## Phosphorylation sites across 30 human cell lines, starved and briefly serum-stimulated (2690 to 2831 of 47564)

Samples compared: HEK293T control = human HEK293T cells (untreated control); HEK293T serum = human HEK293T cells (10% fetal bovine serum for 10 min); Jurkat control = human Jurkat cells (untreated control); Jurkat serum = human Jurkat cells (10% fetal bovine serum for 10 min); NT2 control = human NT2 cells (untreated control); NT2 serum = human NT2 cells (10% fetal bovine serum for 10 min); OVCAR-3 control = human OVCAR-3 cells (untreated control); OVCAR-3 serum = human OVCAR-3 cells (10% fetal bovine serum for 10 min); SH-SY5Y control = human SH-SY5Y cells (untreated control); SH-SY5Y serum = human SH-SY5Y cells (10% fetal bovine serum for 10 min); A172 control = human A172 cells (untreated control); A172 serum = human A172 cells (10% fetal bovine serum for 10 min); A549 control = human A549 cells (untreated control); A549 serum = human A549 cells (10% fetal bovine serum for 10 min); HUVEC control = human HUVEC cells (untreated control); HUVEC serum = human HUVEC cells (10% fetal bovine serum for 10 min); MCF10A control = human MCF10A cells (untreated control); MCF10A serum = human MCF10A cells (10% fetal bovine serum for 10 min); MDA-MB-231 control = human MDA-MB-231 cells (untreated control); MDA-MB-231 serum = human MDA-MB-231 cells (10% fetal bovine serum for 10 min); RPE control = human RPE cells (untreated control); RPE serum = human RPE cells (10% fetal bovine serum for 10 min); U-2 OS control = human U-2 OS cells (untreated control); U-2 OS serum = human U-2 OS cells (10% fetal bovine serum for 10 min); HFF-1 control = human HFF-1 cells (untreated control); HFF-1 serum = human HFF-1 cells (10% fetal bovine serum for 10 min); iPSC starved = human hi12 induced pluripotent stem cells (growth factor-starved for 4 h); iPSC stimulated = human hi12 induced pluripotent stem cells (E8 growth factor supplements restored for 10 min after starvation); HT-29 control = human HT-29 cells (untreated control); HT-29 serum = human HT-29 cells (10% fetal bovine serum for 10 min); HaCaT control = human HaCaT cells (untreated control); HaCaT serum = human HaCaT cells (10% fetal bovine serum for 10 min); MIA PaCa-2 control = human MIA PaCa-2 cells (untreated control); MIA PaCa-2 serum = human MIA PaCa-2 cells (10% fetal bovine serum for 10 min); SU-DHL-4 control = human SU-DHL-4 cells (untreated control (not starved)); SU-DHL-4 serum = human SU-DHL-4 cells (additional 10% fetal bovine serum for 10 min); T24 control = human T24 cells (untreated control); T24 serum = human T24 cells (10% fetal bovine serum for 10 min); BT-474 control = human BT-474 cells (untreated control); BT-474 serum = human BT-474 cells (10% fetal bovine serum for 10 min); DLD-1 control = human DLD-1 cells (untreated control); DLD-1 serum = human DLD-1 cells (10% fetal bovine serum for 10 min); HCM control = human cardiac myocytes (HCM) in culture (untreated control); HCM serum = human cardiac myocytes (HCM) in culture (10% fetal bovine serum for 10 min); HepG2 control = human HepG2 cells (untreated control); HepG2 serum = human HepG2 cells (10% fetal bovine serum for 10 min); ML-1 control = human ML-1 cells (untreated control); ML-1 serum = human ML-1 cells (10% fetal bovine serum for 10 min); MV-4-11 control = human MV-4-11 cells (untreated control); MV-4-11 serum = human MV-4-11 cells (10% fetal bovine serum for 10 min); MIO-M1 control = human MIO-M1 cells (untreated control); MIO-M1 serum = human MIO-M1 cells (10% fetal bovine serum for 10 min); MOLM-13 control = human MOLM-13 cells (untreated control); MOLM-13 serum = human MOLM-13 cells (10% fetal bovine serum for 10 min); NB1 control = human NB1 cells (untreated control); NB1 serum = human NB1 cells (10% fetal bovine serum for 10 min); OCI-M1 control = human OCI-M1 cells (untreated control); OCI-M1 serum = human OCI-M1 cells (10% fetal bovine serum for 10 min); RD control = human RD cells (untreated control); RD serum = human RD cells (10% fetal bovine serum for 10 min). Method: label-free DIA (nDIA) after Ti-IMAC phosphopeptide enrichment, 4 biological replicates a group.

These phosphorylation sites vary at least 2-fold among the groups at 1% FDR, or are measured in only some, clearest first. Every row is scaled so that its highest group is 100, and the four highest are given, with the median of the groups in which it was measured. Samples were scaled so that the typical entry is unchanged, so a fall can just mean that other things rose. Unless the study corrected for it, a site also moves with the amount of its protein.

| Symbol | Residue | Accession | Protein | Levels |
| --- | --- | --- | --- | --- |
| RAD51AP1 | S120 | Q96B01 | RAD51-associated protein 1 | NT2 control (100), NT2 serum (85), SU-DHL-4 serum (49), SU-DHL-4 control (46), median of 56 (12) |
| RPL17 | S111 | P18621 | Large ribosomal subunit protein uL22 | MOLM-13 serum (100), MOLM-13 control (79), MV-4-11 serum (25), OCI-M1 serum (22), median of 48 (3) |
| CDCA7L | S261 | Q96GN5 | Cell division cycle-associated 7-like protein | iPSC stimulated (100), iPSC starved (92), NT2 control (55), NT2 serum (51), median of 50 (6) |
| RSL1D1 | T415 | O76021 | Ribosomal L1 domain-containing protein 1 | Jurkat control (100), MIA PaCa-2 serum (98), HaCaT serum (96), MIA PaCa-2 control (95), median of 38 (28) |
| AMOT | T1061 | Q4VCS5 | Angiomotin | HEK293T control (100), HEK293T serum (91), MIO-M1 control (59), MIO-M1 serum (53), median of 28 (5) |
| PROSER2 | S43 | Q86WR7 | Proline and serine-rich protein 2 | DLD-1 serum (100), MCF10A serum (78), MDA-MB-231 control (59), MCF10A control (52), median of 46 (14) |
| NAV1 | S754 | Q8NEY1 | Neuron navigator 1 | HUVEC control (100), NB1 serum (95), HUVEC serum (94), NT2 serum (64), median of 48 (18) |
| DENND4A | S731 | Q7Z401 | C-myc promoter-binding protein | HCM control (100), HepG2 control (94), HepG2 serum (90), HUVEC control (86), median of 58 (33) |
| SH2B3 | S150 | Q9UQQ2 | SH2B adapter protein 3 | HUVEC control (100), HUVEC serum (97), MDA-MB-231 serum (81), T24 control (68), median of 58 (10) |
| PTPN13 | S2032 | Q12923 | Tyrosine-protein phosphatase non-receptor type 13 | NT2 control (100), NT2 serum (72), ML-1 control (71), iPSC starved (63), median of 44 (8) |
| ZNF428 | T108 | Q96B54 | Zinc finger protein 428 | NB1 control (100), NB1 serum (82), Jurkat control (60), Jurkat serum (59), median of 54 (5) |
| DOP1B | S681 | Q9Y3R5 | Protein DOP1B | MCF10A control (100), MCF10A serum (82), MIO-M1 serum (82), MIA PaCa-2 serum (80), median of 48 (8) |
| PDS5B | T1370 | Q9NTI5 | Sister chromatid cohesion protein PDS5 homolog B | Jurkat control (100), NT2 control (72), NT2 serum (64), SH-SY5Y control (61), median of 46 (8) |
| NHSL2 | S691 | Q5HYW2 | NHS-like protein 2 | HCM serum (100), HCM control (100), ML-1 serum (32), ML-1 control (26), median of 22 (3) |
| SH3PXD2A | T256 | Q5TCZ1 | SH3 and PX domain-containing protein 2A | HFF-1 serum (100), HFF-1 control (97), MCF10A control (31), MIO-M1 serum (30), median of 56 (10) |
| RABGAP1 | S360 | Q9Y3P9 | Rab GTPase-activating protein 1 | HUVEC serum (100), HUVEC control (98), SU-DHL-4 serum (71), SU-DHL-4 control (51), median of 60 (10) |
| SVIL | S707 | O95425 | Supervillin | HaCaT serum (100), HaCaT control (92), HCM serum (77), HCM control (69), median of 56 (11) |
| RGS12 | S506 | O14924 | Regulator of G-protein signaling 12 | BT-474 serum (100), HUVEC serum (59), BT-474 control (42), NB1 serum (40), median of 38 (7) |
| JAG2 | S1123 | Q9Y219 | Protein jagged-2 | HUVEC serum (100), HUVEC control (81), Jurkat control (62), NB1 serum (40), median of 26 (6) |
| MICALL2 | S649 | Q8IY33 | MICAL-like protein 2 | MIO-M1 serum (100), HFF-1 serum (57), HCM serum (56), ML-1 serum (54), median of 58 (10) |
| CHEK2 | Y390 | O96017 | Serine/threonine-protein kinase Chk2 | OCI-M1 control (100), MCF10A control (55), SU-DHL-4 control (33), MIA PaCa-2 serum (29), median of 34 (4) |
| TNKS1BP1 | S1248 | Q9C0C2 | 182 kDa tankyrase-1-binding protein | HaCaT control (100), HaCaT serum (71), iPSC starved (54), iPSC stimulated (42), median of 50 (5) |
| TTBK2 | S371 | Q6IQ55 | Tau-tubulin kinase 2 | NB1 serum (100), NB1 control (88), T24 control (11), MIO-M1 control (10), median of 44 (4) |
| ZNF462 | S1090 | Q96JM2 | Zinc finger protein 462 | iPSC stimulated (100), iPSC starved (84), NT2 control (57), SH-SY5Y serum (53), median of 50 (17) |
| ACTN4 | S367 | O43707 | Alpha-actinin-4 | MIO-M1 serum (100), MIO-M1 control (96), ML-1 control (92), ML-1 serum (91), median of 34 (11) |
| RDX | S243 | P35241 | Radixin | MOLM-13 serum (100), MOLM-13 control (96), HUVEC control (56), MDA-MB-231 serum (52), median of 32 (18) |
| TFAP2C | S434 | Q92754 | Transcription factor AP-2 gamma | BT-474 serum (100), BT-474 control (91), HaCaT control (36), HaCaT serum (33), median of 28 (4) |
| MAP1B | S582 | P46821 | Microtubule-associated protein 1B | NB1 control (100), NB1 serum (98), HCM control (93), HCM serum (88), median of 30 (3) |
| RAB3B | S190 | P20337 | Ras-related protein Rab-3B | HFF-1 control (100), HFF-1 serum (83), RPE serum (49), RPE control (47), median of 36 (9) |
| PAK4 | S267 | O96013 | Serine/threonine-protein kinase PAK 4 | HCM control (100), MIO-M1 control (94), RD control (69), HepG2 control (62), median of 54 (18) |
| AFAP1 | S668 | Q8N556 | Actin filament-associated protein 1 | HUVEC serum (100), HFF-1 control (99), HUVEC control (97), HFF-1 serum (84), median of 56 (13) |
| CCP110 | S551 | O43303 | Centriolar coiled-coil protein of 110 kDa | NB1 control (100), SH-SY5Y control (82), T24 control (79), A172 control (73), median of 44 (13) |
| CDC42BPB | S1693 | Q9Y5S2 | Serine/threonine-protein kinase MRCK beta | NB1 serum (100), HUVEC control (99), NB1 control (96), HUVEC serum (90), median of 56 (29) |
| SUGT1 | S281 | Q9Y2Z0 | Protein SGT1 homolog | MDA-MB-231 serum (100), MDA-MB-231 control (98), iPSC starved (97), HEK293T control (91), median of 44 (55) |
| ABLIM1 | S706 | O14639 | Actin-binding LIM protein 1 | U-2 OS control (100), U-2 OS serum (66), RPE control (65), HT-29 serum (64), median of 56 (29) |
| DLX6 | S130 | P56179 | Homeobox protein DLX-6 | NB1 serum (100), NB1 control (99), SH-SY5Y control (52), SH-SY5Y serum (46), median of 24 (13) |
| USP54 | S1164 | Q70EL1 | Ubiquitin carboxyl-terminal hydrolase 54 | OVCAR-3 control (100), OVCAR-3 serum (95), HaCaT control (28), HT-29 serum (27), median of 52 (6) |
| ZC3H12C | S123 | Q9C0D7 | Probable ribonuclease ZC3H12C | MCF10A control (100), HUVEC control (79), MIO-M1 control (69), ML-1 control (65), median of 46 (6) |
| ARID5B | T539 | Q14865 | AT-rich interactive domain-containing protein 5B | HFF-1 control (100), HFF-1 serum (84), HCM control (38), HCM serum (29), median of 46 (9) |
| CDS2 | S21 | O95674 | Phosphatidate cytidylyltransferase 2 | T24 serum (100), Jurkat serum (100), Jurkat control (99), HepG2 control (79), median of 60 (28) |
| YTHDC2 | S23 | Q9H6S0 | 3'-5' RNA helicase YTHDC2 | HEK293T control (100), Jurkat serum (89), iPSC starved (63), OVCAR-3 control (61), median of 50 (21) |
| RANGAP1 | S442 | P46060 | Ran GTPase-activating protein 1 | iPSC stimulated (100), iPSC starved (85), A172 control (75), A549 control (73), median of 50 (26) |
| HIVEP3 | S739 | Q5T1R4 | Transcription factor HIVEP3 | SU-DHL-4 control (100), SU-DHL-4 serum (71), RD control (53), RD serum (42), median of 24 (7) |
| AHNAK | S5386 | Q09666 | Neuroblast differentiation-associated protein AHNAK | HFF-1 serum (100), DLD-1 serum (37), HFF-1 control (33), MIO-M1 serum (33), median of 38 (10) |
| BRSK2 | S393 | Q8IWQ3 | Serine/threonine-protein kinase BRSK2 | SH-SY5Y control (100), SH-SY5Y serum (99), NT2 serum (89), NT2 control (88), median of 48 (6) |
| LRRC1 | S456 | Q9BTT6 | Leucine-rich repeat-containing protein 1 | ML-1 serum (100), ML-1 control (82), DLD-1 serum (77), OVCAR-3 control (57), median of 36 (5) |
| RALGDS | T542 | Q12967 | Ral guanine nucleotide dissociation stimulator | NB1 serum (100), NB1 control (79), SH-SY5Y control (41), MCF10A serum (40), median of 32 (12) |
| LARP7 | S298 | Q4G0J3 | La-related protein 7 | HT-29 serum (100), HT-29 control (91), HCM serum (53), MCF10A control (52), median of 56 (29) |
| C2CD2 | S649 | Q9Y426 | C2 domain-containing protein 2 | HFF-1 control (100), RPE control (76), HUVEC serum (74), HUVEC control (69), median of 50 (26) |
| CDC42EP4 | S118 | Q9H3Q1 | Cdc42 effector protein 4 | NB1 control (100), SH-SY5Y control (84), HFF-1 control (80), ML-1 control (77), median of 56 (38) |
| MLF2 | S55 | Q15773 | Myeloid leukemia factor 2 | MIA PaCa-2 control (100), MIA PaCa-2 serum (93), MIO-M1 control (35), MIO-M1 serum (35), median of 30 (<1) |
| NSD2 | S437 | O96028 | Histone-lysine N-methyltransferase NSD2 | DLD-1 control (100), NT2 serum (81), NT2 control (81), T24 control (75), median of 46 (27) |
| LAD1 | S347 | O00515 | Ladinin-1 | HaCaT serum (100), HT-29 serum (30), HaCaT control (27), HT-29 control (20), median of 14 (2) |
| AHNAK2 | S332 | Q8IVF2 | Protein AHNAK2 | HCM control (100), HaCaT control (82), MIO-M1 serum (79), MIA PaCa-2 control (78), median of 40 (36) |
| TSC2 | S1254 | P49815 | Tuberin | HCM serum (100), HFF-1 serum (58), MIO-M1 serum (45), RPE serum (27), median of 60 (2) |
| FOXO3 | S284 | O43524 | Forkhead box protein O3 | BT-474 serum (100), BT-474 control (86), NB1 serum (77), NB1 control (74), median of 60 (21) |
| BCL11A | S625 | Q9H165 | BCL11 transcription factor A | SU-DHL-4 control (100), SU-DHL-4 serum (92), Jurkat serum (72), Jurkat control (72), median of 38 (26) |
| XPC | S94 | Q01831 | DNA repair protein complementing XP-C cells | U-2 OS serum (100), A172 serum (85), U-2 OS control (79), SU-DHL-4 serum (66), median of 60 (18) |
| EPB41L1 | S546 | Q9H4G0 | Band 4.1-like protein 1 | HaCaT control (100), HaCaT serum (48), A549 control (23), HT-29 control (20), median of 52 (4) |
| KIF20A | S532 | O95235 | Kinesin-like protein KIF20A | BT-474 serum (100), HaCaT serum (94), NT2 control (90), HaCaT control (86), median of 60 (56) |
| CCDC28A | S103 | Q8IWP9 | Coiled-coil domain-containing protein 28A | ML-1 serum (100), ML-1 control (87), HepG2 serum (68), MIO-M1 serum (64), median of 46 (9) |
| CDC42EP4 | S109 | Q9H3Q1 | Cdc42 effector protein 4 | ML-1 serum (100), ML-1 control (85), HFF-1 serum (74), A549 serum (61), median of 56 (23) |
| MACF1 | S5718 | Q9UPN3 | Microtubule-actin cross-linking factor 1, isoforms 1/2/3/4/5 | HCM control (100), HCM serum (74), HepG2 control (68), HT-29 control (60), median of 46 (19) |
| DICER1 | S1460 | Q9UPY3 | Endoribonuclease Dicer | HaCaT serum (100), MV-4-11 control (48), MV-4-11 serum (47), OCI-M1 control (38), median of 40 (2) |
| RPS6KA4 | S343 | O75676 | Ribosomal protein S6 kinase alpha-4 | MIA PaCa-2 control (100), T24 serum (82), MDA-MB-231 serum (73), MIA PaCa-2 serum (70), median of 48 (11) |
| CLIP1 | S1236 | P30622 | CAP-Gly domain-containing linker protein 1 | HFF-1 serum (100), MIO-M1 serum (26), RPE serum (24), HCM serum (21), median of 36 (5) |
| FNDC3B | S208 | Q53EP0 | Fibronectin type III domain-containing protein 3B | HFF-1 control (100), HUVEC control (82), HFF-1 serum (81), HUVEC serum (80), median of 60 (11) |
| CAMSAP3 | S431 | Q9P1Y5 | Calmodulin-regulated spectrin-associated protein 3 | HT-29 control (100), HT-29 serum (86), HepG2 serum (74), HepG2 control (69), median of 40 (20) |
| TNS2 | S120 | Q63HR2 | Tensin-2 | HFF-1 serum (100), HFF-1 control (77), ML-1 serum (50), HCM serum (49), median of 42 (11) |
| CLIP1 | T287 | P30622 | CAP-Gly domain-containing linker protein 1 | A549 control (100), MIO-M1 control (97), T24 control (90), DLD-1 control (88), median of 52 (28) |
| CAMSAP3 | S341 | Q9P1Y5 | Calmodulin-regulated spectrin-associated protein 3 | HepG2 serum (100), HepG2 control (91), HT-29 serum (74), HT-29 control (70), median of 34 (26) |
| FAM171A1 | S422 | Q5VUB5 | Protein FAM171A1 | RPE serum (100), HUVEC serum (69), HUVEC control (65), RPE control (59), median of 44 (18) |
| ATXN2L | S306 | Q8WWM7 | Ataxin-2-like protein | OVCAR-3 control (100), HaCaT control (87), OVCAR-3 serum (71), HaCaT serum (61), median of 52 (6) |
| ARHGAP29 | S357 | Q52LW3 | Rho GTPase-activating protein 29 | T24 serum (100), T24 control (74), HaCaT serum (53), HCM serum (33), median of 34 (3) |
| PLEKHG2 | S1310 | Q9H7P9 | Pleckstrin homology domain-containing family G member 2 | OVCAR-3 control (100), OVCAR-3 serum (66), HFF-1 control (58), A172 control (41), median of 42 (17) |
| NBEA | S1321 | Q8NFP9 | Neurobeachin | HFF-1 serum (100), NB1 serum (91), NB1 control (60), RPE serum (53), median of 30 (22) |
| JADE1 | S89 | Q6IE81 | Protein Jade-1 | NT2 control (100), NT2 serum (89), iPSC stimulated (84), iPSC starved (83), median of 52 (28) |
| MEF2C | S453 | Q06413 | Myocyte-specific enhancer factor 2C | SU-DHL-4 serum (100), SU-DHL-4 control (86), MOLM-13 serum (33), MOLM-13 control (27), median of 18 (1) |
| USP28 | S113 | Q96RU2 | Ubiquitin carboxyl-terminal hydrolase 28 | iPSC stimulated (100), iPSC starved (83), NT2 serum (42), HaCaT control (37), median of 56 (6) |
| SEC24D | S266 | O94855 | Protein transport protein Sec24D | HCM serum (100), HCM control (95), RPE control (94), MIO-M1 control (77), median of 36 (45) |
| RANBP2 | S1400 | P49792 | E3 SUMO-protein ligase RanBP2 | iPSC starved (100), iPSC stimulated (91), MDA-MB-231 control (57), HEK293T serum (57), median of 48 (31) |
| ERF | S21 | P50548 | ETS domain-containing transcription factor ERF | RPE control (100), U-2 OS serum (86), U-2 OS control (73), HUVEC control (68), median of 52 (32) |
| SETD1B | T276 | Q9UPS6 | Histone-lysine N-methyltransferase SETD1B | MV-4-11 serum (100), MV-4-11 control (81), ML-1 serum (46), RPE serum (32), median of 36 (6) |
| ASAP1 | S839 | Q9ULH1 | Arf-GAP with SH3 domain, ANK repeat and PH domain-containing protein 1 | HFF-1 serum (100), HCM serum (78), RPE serum (56), U-2 OS serum (49), median of 60 (7) |
| FILIP1L | S1000 | Q4L180 | Filamin A-interacting protein 1-like | HUVEC control (100), HUVEC serum (84), RPE control (62), HepG2 control (50), median of 28 (4) |
| CTDSPL | S33 | O15194 | CTD small phosphatase-like protein | DLD-1 control (100), DLD-1 serum (73), MCF10A control (46), HT-29 serum (38), median of 46 (6) |
| ITSN2 | Y968 | Q9NZM3 | Intersectin-2 | SU-DHL-4 control (100), SU-DHL-4 serum (85), MV-4-11 control (35), MV-4-11 serum (26), median of 60 (3) |
| SLC12A4 | T983 | Q9UP95 | Solute carrier family 12 member 4 | HFF-1 serum (100), HFF-1 control (58), RPE serum (44), MIO-M1 serum (41), median of 58 (7) |
| ASF1B | S198 | Q9NVP2 | Histone chaperone ASF1B | MOLM-13 control (100), MV-4-11 control (90), SU-DHL-4 serum (84), SU-DHL-4 control (69), median of 48 (11) |
| PLEKHA6 | S842 | Q9Y2H5 | Pleckstrin homology domain-containing family A member 6 | MCF10A serum (100), HFF-1 serum (95), MCF10A control (95), HT-29 serum (83), median of 48 (14) |
| TNS3 | S1149 | Q68CZ2 | Tensin-3 | RPE control (100), RPE serum (67), HFF-1 control (54), HFF-1 serum (37), median of 54 (8) |
| DPYSL2 | S518 | Q16555 | Dihydropyrimidinase-related protein 2 | SH-SY5Y control (100), SH-SY5Y serum (63), iPSC starved (61), NT2 control (55), median of 50 (12) |
| TYK2 | S499 | P29597 | Non-receptor tyrosine-protein kinase TYK2 | SU-DHL-4 control (100), HUVEC control (87), HUVEC serum (79), SU-DHL-4 serum (77), median of 52 (16) |
| CNKSR2 | S908 | Q8WXI2 | Connector enhancer of kinase suppressor of ras 2 | A549 control (100), A549 serum (88), NB1 serum (82), NB1 control (80), median of 32 (14) |
| BPTF | S572 | Q12830 | Nucleosome-remodeling factor subunit BPTF | SU-DHL-4 control (100), SU-DHL-4 serum (96), HT-29 control (70), HT-29 serum (69), median of 58 (3) |
| PAK2 | S20 | Q13177 | Serine/threonine-protein kinase PAK 2 | HUVEC serum (100), MIO-M1 serum (74), MIA PaCa-2 serum (67), MIA PaCa-2 control (62), median of 58 (16) |
| IRX5 | S274 | P78411 | Iroquois-class homeodomain protein IRX-5 | BT-474 control (100), BT-474 serum (98), MCF10A control (73), MCF10A serum (58), median of 38 (9) |
| MAP3K21 | S614 | Q5TCX8 | Mitogen-activated protein kinase kinase kinase 21 | MCF10A control (100), A549 control (88), A549 serum (84), MCF10A serum (83), median of 50 (9) |
| SLC4A2 | S144 | P04920 | Anion exchange protein 2 | A549 serum (100), A549 control (96), MIA PaCa-2 serum (87), MCF10A serum (85), median of 60 (19) |
| AHNAK | T4564 | Q09666 | Neuroblast differentiation-associated protein AHNAK | HFF-1 serum (100), HFF-1 control (72), HUVEC serum (68), HCM serum (46), median of 50 (7) |
| MAP3K11 | S705 | Q16584 | Mitogen-activated protein kinase kinase kinase 11 | HUVEC control (100), HUVEC serum (60), RPE control (49), HT-29 serum (41), median of 44 (16) |
| TRRAP | S2530 | Q9Y4A5 | Transformation/transcription domain-associated protein | MV-4-11 serum (100), MV-4-11 control (88), HaCaT serum (28), HepG2 serum (20), median of 32 (2) |
| ADGRA2 | S1107 | Q96PE1 | Adhesion G protein-coupled receptor A2 | HFF-1 control (100), HFF-1 serum (90), HCM serum (18), HUVEC serum (16), median of 26 (2) |
| ASCC3 | T209 | Q8N3C0 | Activating signal cointegrator 1 complex subunit 3 | OCI-M1 serum (100), OCI-M1 control (93), OVCAR-3 serum (51), Jurkat serum (46), median of 42 (15) |
| PDLIM4 | S135 | P50479 | PDZ and LIM domain protein 4 | HUVEC control (100), HUVEC serum (94), HFF-1 serum (74), HFF-1 control (57), median of 28 (7) |
| MKI67 | S713 | P46013 | Proliferation marker protein Ki-67 | OCI-M1 serum (100), OCI-M1 control (97), NB1 control (93), DLD-1 control (90), median of 50 (29) |
| GNG2 | T52 | P59768 | Guanine nucleotide-binding protein G(I)/G(S)/G(O) subunit gamma-2 | NB1 control (100), NB1 serum (97), RD serum (20), RD control (20), median of 14 (<1) |
| ARHGEF18 | T1148 | Q6ZSZ5 | Rho guanine nucleotide exchange factor 18 | HCM serum (100), HCM control (65), HFF-1 serum (49), MIO-M1 serum (34), median of 32 (5) |
| SOX11 | S137 | P35716 | Transcription factor SOX-11 | SH-SY5Y control (100), SH-SY5Y serum (85), BT-474 control (38), NB1 control (31), median of 20 (15) |
| MAST2 | S66 | Q6P0Q8 | Microtubule-associated serine/threonine-protein kinase 2 | HFF-1 control (100), HUVEC control (80), A549 control (58), RPE control (58), median of 58 (15) |
| MYO9B | S2141 | Q13459 | Unconventional myosin-IXb | HUVEC serum (100), SU-DHL-4 control (61), MCF10A control (61), RD control (61), median of 42 (21) |
| TP53BP1 | S530 | Q12888 | TP53-binding protein 1 | RD serum (100), T24 serum (77), SU-DHL-4 serum (73), SH-SY5Y serum (62), median of 34 (27) |
| MAP2K4 | S257 | P45985 | Dual specificity mitogen-activated protein kinase kinase 4 | HepG2 serum (100), MDA-MB-231 serum (79), MDA-MB-231 control (73), HepG2 control (68), median of 54 (26) |
| SLC9A1 | S796 | P19634 | Sodium/hydrogen exchanger 1 | MCF10A serum (100), ML-1 serum (49), T24 serum (38), MCF10A control (35), median of 60 (8) |
| JCAD | S837 | Q9P266 | Junctional cadherin 5-associated protein | HFF-1 control (100), HFF-1 serum (67), HUVEC serum (49), HUVEC control (44), median of 26 (12) |
| ETFB | T194 | P38117 | Electron transfer flavoprotein subunit beta | HepG2 control (100), HepG2 serum (80), HT-29 control (21), MIO-M1 control (18), median of 54 (3) |
| REEP2 | S150 | Q9BRK0 | Receptor expression-enhancing protein 2 | A172 serum (100), NB1 serum (84), NB1 control (82), A172 control (73), median of 42 (5) |
| SEC14L1 | T234 | Q92503 | SEC14-like protein 1 | A172 serum (100), MIA PaCa-2 serum (87), A172 control (72), MIA PaCa-2 control (72), median of 58 (16) |
| SNURF | S45 | Q9Y675 | SNRPN upstream reading frame protein | iPSC starved (100), iPSC stimulated (87), NT2 control (25), NT2 serum (18), median of 28 (<1) |
| DLG5 | S1209 | Q8TDM6 | Disks large homolog 5 | RPE control (100), RPE serum (83), MCF10A control (80), T24 control (73), median of 50 (24) |
| PHLDB2 | S418 | Q86SQ0 | Pleckstrin homology-like domain family B member 2 | RD serum (100), RD control (100), MCF10A serum (44), MDA-MB-231 serum (40), median of 46 (9) |
| EPB41L1 | S544 | Q9H4G0 | Band 4.1-like protein 1 | HaCaT serum (100), A549 serum (62), HaCaT control (50), DLD-1 serum (42), median of 32 (7) |
| EPS8 | S685 | Q12929 | Epidermal growth factor receptor kinase substrate 8 | HCM serum (100), HCM control (78), MIO-M1 serum (65), MCF10A serum (49), median of 56 (7) |
| ITGB4 | S1747 | P16144 | Integrin beta-4 | MCF10A control (100), HaCaT control (66), MCF10A serum (54), DLD-1 control (54), median of 24 (7) |
| SUN1 | S138 | O94901 | SUN domain-containing protein 1 | RD serum (100), MIO-M1 serum (91), MIO-M1 control (81), RD control (67), median of 56 (10) |
| INPP5E | S99 | Q9NRR6 | Phosphatidylinositol polyphosphate 5-phosphatase type IV | A172 serum (100), A172 control (98), NB1 control (82), MIO-M1 control (77), median of 56 (29) |
| PRKD1 | S910 | Q15139 | Serine/threonine-protein kinase D1 | HFF-1 serum (100), HCM serum (98), MIO-M1 serum (46), RPE serum (43), median of 34 (9) |
| TAB2 | S582 | Q9NYJ8 | TGF-beta-activated kinase 1 and MAP3K7-binding protein 2 | MIO-M1 serum (100), RPE serum (83), HEK293T control (72), U-2 OS control (64), median of 60 (26) |
| ZNF532 | S602 | Q9HCE3 | Zinc finger protein 532 | iPSC starved (100), iPSC stimulated (95), NT2 control (46), NT2 serum (39), median of 32 (7) |
| PTK2B | S375 | Q14289 | Protein-tyrosine kinase 2-beta | SU-DHL-4 control (100), SU-DHL-4 serum (82), MCF10A control (57), MCF10A serum (51), median of 60 (3) |
| MAP2 | S610 | P11137 | Microtubule-associated protein 2 | NB1 serum (100), NB1 control (90), RD serum (18), RD control (16), median of 32 (2) |
| SMARCA5 | S66 | O60264 | SWI/SNF-related matrix-associated actin-dependent regulator of chromatin subfamily A member 5 | iPSC stimulated (100), OCI-M1 serum (84), OCI-M1 control (83), U-2 OS serum (65), median of 58 (10) |
| TRIO | S2477 | O75962 | Triple functional domain protein | NB1 control (100), HFF-1 serum (83), NB1 serum (69), RPE serum (56), median of 52 (12) |
| OLA1 | T389 | Q9NTK5 | Obg-like ATPase 1 | RD control (100), RD serum (88), OCI-M1 control (64), T24 control (51), median of 56 (15) |
| TRAK2 | S889 | O60296 | Trafficking kinesin-binding protein 2 | NB1 control (100), MIO-M1 serum (99), RD control (92), HCM control (91), median of 50 (16) |
| MAP7D1 | S113 | Q3KQU3 | MAP7 domain-containing protein 1 | RPE serum (100), HFF-1 control (76), HFF-1 serum (74), MIO-M1 serum (62), median of 58 (5) |
| PBXIP1 | S43 | Q96AQ6 | Pre-B-cell leukemia transcription factor-interacting protein 1 | HFF-1 serum (100), HCM serum (85), RD serum (75), RD control (69), median of 54 (22) |
| GSK3A | S21 | P49840 | Glycogen synthase kinase-3 alpha | A172 serum (100), HFF-1 serum (96), A549 serum (84), HUVEC serum (73), median of 60 (31) |
| AHNAK | S1042 | Q09666 | Neuroblast differentiation-associated protein AHNAK | HFF-1 serum (100), HFF-1 control (84), MCF10A serum (67), HaCaT serum (37), median of 46 (10) |
| ARHGAP31 | S272 | Q2M1Z3 | Rho GTPase-activating protein 31 | HUVEC control (100), MDA-MB-231 serum (85), HUVEC serum (80), U-2 OS serum (79), median of 32 (11) |
| RETREG2 | S379 | Q8NC44 | Reticulophagy regulator 2 | A172 serum (100), A172 control (77), RD serum (54), OVCAR-3 serum (37), median of 48 (6) |
| ARHGAP23 | S1393 | Q9P227 | Rho GTPase-activating protein 23 | HaCaT control (100), HaCaT serum (81), HT-29 serum (63), HT-29 control (60), median of 30 (2) |